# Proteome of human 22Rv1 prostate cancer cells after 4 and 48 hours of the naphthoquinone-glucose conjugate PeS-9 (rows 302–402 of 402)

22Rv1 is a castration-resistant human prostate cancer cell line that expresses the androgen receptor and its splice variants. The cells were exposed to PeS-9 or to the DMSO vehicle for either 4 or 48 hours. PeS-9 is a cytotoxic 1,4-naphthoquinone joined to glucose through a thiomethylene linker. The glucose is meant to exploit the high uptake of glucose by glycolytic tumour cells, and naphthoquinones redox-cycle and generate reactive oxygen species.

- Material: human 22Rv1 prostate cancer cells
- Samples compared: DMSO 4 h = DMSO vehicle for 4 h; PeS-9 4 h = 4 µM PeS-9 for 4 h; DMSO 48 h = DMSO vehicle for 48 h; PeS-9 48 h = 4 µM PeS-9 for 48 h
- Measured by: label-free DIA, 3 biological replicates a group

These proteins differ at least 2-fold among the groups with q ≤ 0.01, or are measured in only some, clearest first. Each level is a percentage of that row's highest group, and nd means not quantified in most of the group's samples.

| symbol | protein | DMSO 4 h | PeS-9 4 h | DMSO 48 h | PeS-9 48 h |
| --- | --- | --- | --- | --- | --- |
| TP53RK | EKC/KEOPS complex subunit TP53RK | 100 | 53 | 68 | 37 |
| CALR | Calreticulin | 48 | 78 | 54 | 100 |
| YWHAE | 14-3-3 protein epsilon | 62 | 77 | 48 | 100 |
| TMEM126B | Complex I assembly factor TMEM126B, mitochondrial | 96 | nd | 100 | 42 |
| RUFY1 | RUN and FYVE domain-containing protein 1 | 100 | 68 | 92 | 48 |
| TMED1 | Transmembrane emp24 domain-containing protein 1 | 36 | 65 | 41 | 100 |
| RAD18 | E3 ubiquitin-protein ligase RAD18 | 100 | 72 | 90 | 43 |
| TRIM59 | Tripartite motif-containing protein 59 | 64 | 62 | 100 | 42 |
| NAA30 | N-alpha-acetyltransferase 30 | 100 | 68 | 83 | 44 |
| TIPIN | TIMELESS-interacting protein | 89 | 87 | 100 | 45 |
| CHP1 | Calcineurin B homologous protein 1 | nd | nd | 44 | 100 |
| UBE2K | Ubiquitin-conjugating enzyme E2 K | 63 | 90 | 41 | 100 |
| KIF11 | Kinesin-like protein KIF11 | 100 | 46 | 64 | 42 |
| BUD13 | BUD13 homolog | 57 | 64 | 100 | 37 |
| INPPL1 | Phosphatidylinositol 3,4,5-trisphosphate 5-phosphatase 2 | 91 | 58 | 100 | 45 |
| PSMB7 | Proteasome subunit beta type-7 | 58 | 79 | 49 | 100 |
| H2BC5/H2BC26/H2BC14/… | Histone H2B type 1-D | 81 | 85 | 100 | 44 |
| SLC25A1 | Tricarboxylate transport protein, mitochondrial | 45 | 73 | 56 | 100 |
| PTGR2 | Prostaglandin reductase 2 | 100 | 53 | 77 | 46 |
| RAC3/RAC1 | Ras-related C3 botulinum toxin substrate 3 | 57 | 59 | 48 | 100 |
| NSD1 | Histone-lysine N-methyltransferase, H3 lysine-36 specific | 77 | 44 | 100 | nd |
| ECHDC2 | Enoyl-CoA hydratase domain-containing protein 2, mitochondrial | 81 | 70 | 100 | 48 |
| ATP1A3 | Sodium/potassium-transporting ATPase subunit alpha-3 | nd | nd | 100 | 36 |
| ZDHHC20 | Palmitoyltransferase ZDHHC20 | 78 | nd | 100 | 38 |
| FLVCR1 | Choline/ethanolamine transporter FLVCR1 | 81 | 67 | 100 | 46 |
| ETV6 | Transcription factor ETV6 | 100 | 63 | 99 | 48 |
| DPH6 | Diphthine--ammonia ligase | 100 | 79 | 45 | 53 |
| PIR | Pirin | 98 | 49 | 100 | 88 |
| ZC3H14 | Zinc finger CCCH domain-containing protein 14 | 67 | 67 | 100 | 48 |
| SUGP2 | SURP and G-patch domain-containing protein 2 | 80 | 57 | 100 | 45 |
| DHTKD1 | 2-oxoadipate dehydrogenase complex component E1 | 79 | 90 | 100 | 46 |
| CCDC43 | Coiled-coil domain-containing protein 43 | 100 | 68 | 93 | 47 |
| UCHL3 | Ubiquitin carboxyl-terminal hydrolase isozyme L3 | 57 | 63 | 50 | 100 |
| NDRG1 | Protein NDRG1 | 100 | 98 | 61 | 49 |
| SCML2 | Sex comb on midleg-like protein 2 | 92 | 63 | 100 | 48 |
| NUCKS1 | Nuclear ubiquitous casein and cyclin-dependent kinase substrate 1 | 67 | 86 | 50 | 100 |
| KLC1/KLC2 | Kinesin light chain 1 | nd | 67 | 45 | 100 |
| CHID1 | Chitinase domain-containing protein 1 | 84 | 100 | 47 | 82 |
| SLMAP | Sarcolemmal membrane-associated protein | 64 | 52 | 100 | 50 |
| INCENP | Inner centromere protein | 84 | 91 | 100 | 47 |
| ZNF318 | Zinc finger protein 318 | 59 | 40 | 100 | nd |
| RREB1 | Ras-responsive element-binding protein 1 | 84 | 66 | 100 | 50 |
| METTL13 | eEF1A lysine and N-terminal methyltransferase | 100 | 65 | 90 | 49 |
| NOPCHAP1 | NOP protein chaperone 1 | 100 | 68 | 92 | 42 |
| TXN | Thioredoxin | 49 | 55 | 58 | 100 |
| CDK2 | Cyclin-dependent kinase 2 | 71 | 100 | 46 | 88 |
| ARID1B | AT-rich interactive domain-containing protein 1B | 81 | 66 | 100 | 50 |
| RPS24 | Small ribosomal subunit protein eS24 | 57 | 57 | 47 | 100 |
| LYPLA1 | Acyl-protein thioesterase 1 | 67 | 86 | 50 | 100 |
| SLC25A4/SLC25A6 | ADP/ATP translocase 1 | 48 | 74 | 55 | 100 |
| USP54 | Ubiquitin carboxyl-terminal hydrolase 54 | 65 | 44 | 100 | 56 |
| SLC38A10 | Solute carrier family 38 member 10 | 83 | 61 | 100 | 46 |
| ELOB | Elongin-B | 48 | 69 | 52 | 100 |
| CDCA5 | Sororin | 76 | 62 | 100 | 40 |
| MCL1 | Induced myeloid leukemia cell differentiation protein Mcl-1 | 100 | 78 | 65 | 47 |
| GORAB | RAB6-interacting golgin | 71 | 61 | 100 | 44 |
| INO80B | INO80 complex subunit B | nd | 53 | 100 | 46 |
| MAX | Protein max | 74 | 76 | 100 | 47 |
| PHF23 | PHD finger protein 23 | 85 | 78 | 100 | 49 |
| ARPC1B | Actin-related protein 2/3 complex subunit 1B | 59 | 73 | 49 | 100 |
| TSPYL2 | Testis-specific Y-encoded-like protein 2 | 100 | 63 | 75 | 44 |
| COBL | Protein cordon-bleu | 79 | 64 | 100 | 48 |
| UBL4A | Ubiquitin-like protein 4A | nd | 80 | 47 | 100 |
| SNRNP27 | U4/U6.U5 small nuclear ribonucleoprotein 27 kDa protein | 96 | 58 | 100 | 44 |
| NAGLU | Alpha-N-acetylglucosaminidase | nd | 100 | nd | 42 |
| DPM1 | Dolichol-phosphate mannosyltransferase subunit 1 | 63 | 77 | 49 | 100 |
| TIMP1 | Metalloproteinase inhibitor 1 | 94 | 66 | 100 | 49 |
| ZMAT2 | Zinc finger matrin-type protein 2 | 79 | 65 | 100 | 50 |
| ZNF512B | Zinc finger protein 512B | 90 | 65 | 100 | 45 |
| TBX3 | T-box transcription factor TBX3 | 100 | 80 | 85 | 48 |
| RPLP2 | Large ribosomal subunit protein P2 | 67 | 80 | 48 | 100 |
| BCAT2 | Branched-chain-amino-acid aminotransferase, mitochondrial | 58 | 92 | 49 | 100 |
| FSAF1 | 40S small subunit processome assembly factor 1 | 80 | 70 | 100 | 46 |
| NLN | Neurolysin, mitochondrial | 72 | 62 | 100 | 50 |
| MSL1 | Male-specific lethal 1 homolog | 48 | nd | 61 | 100 |
| EIF2B4 | Translation initiation factor eIF2B subunit delta | 63 | 63 | 50 | 100 |
| RAB35 | Ras-related protein Rab-35 | 49 | 62 | 78 | 100 |
| ATOX1 | Copper transport protein ATOX1 | 100 | 58 | 79 | 48 |
| SIGIRR | Single Ig IL-1-related receptor | 75 | 78 | 100 | 46 |
| GNA13 | Guanine nucleotide-binding protein subunit alpha-13 | 49 | 89 | nd | 100 |
| TUBB4A/TUBB/TUBB4B/… | Tubulin beta-4A chain | 59 | 79 | 50 | 100 |
| NHSL1 | NHS-like protein 1 | 97 | nd | 100 | 47 |
| MRPS7 | Small ribosomal subunit protein uS7m | 79 | 100 | 55 | 47 |
| CHMP2B | Charged multivesicular body protein 2b | 93 | 100 | 47 | 97 |
| ABCD3 | ATP-binding cassette sub-family D member 3 | 65 | 96 | 49 | 100 |
| RNF220 | E3 ubiquitin-protein ligase RNF220 | 47 | 100 | 47 | nd |
| HSPB8 | Heat shock protein beta-8 | 58 | 47 | 67 | 100 |
| WDR75 | WD repeat-containing protein 75 | 82 | 62 | 100 | 49 |
| RPL35 | Large ribosomal subunit protein uL29 | nd | 49 | nd | 100 |
| EIF2B1 | Translation initiation factor eIF2B subunit alpha | 53 | 64 | 49 | 100 |
| RPS6KB2 | Ribosomal protein S6 kinase beta-2 | 100 | 51 | 69 | 49 |
| MFN2 | Mitofusin-2 | 96 | 100 | nd | 50 |
| SAMM50 | Sorting and assembly machinery component 50 homolog | 50 | 73 | 68 | 100 |
| UBE2D3/UBE2D2 | Ubiquitin-conjugating enzyme E2 D3 | 57 | nd | nd | 100 |
| AARSD1 | Alanyl-tRNA editing protein Aarsd1 | 100 | 64 | 75 | nd |
| MRPS5 | Small ribosomal subunit protein uS5m | 97 | 73 | 100 | nd |
| ZMYM4 | Zinc finger MYM-type protein 4 | 73 | 78 | 100 | nd |
| STT3A | Dolichyl-diphosphooligosaccharide--protein glycosyltransferase subunit STT3A | nd | 88 | nd | 100 |
| ATP1B3 | Sodium/potassium-transporting ATPase subunit beta-3 | nd | 91 | nd | 100 |
| SERF2 | Small EDRK-rich factor 2 | nd | nd | 100 | nd |
| LYRM4 | LYR motif-containing protein 4 | nd | 100 | nd | nd |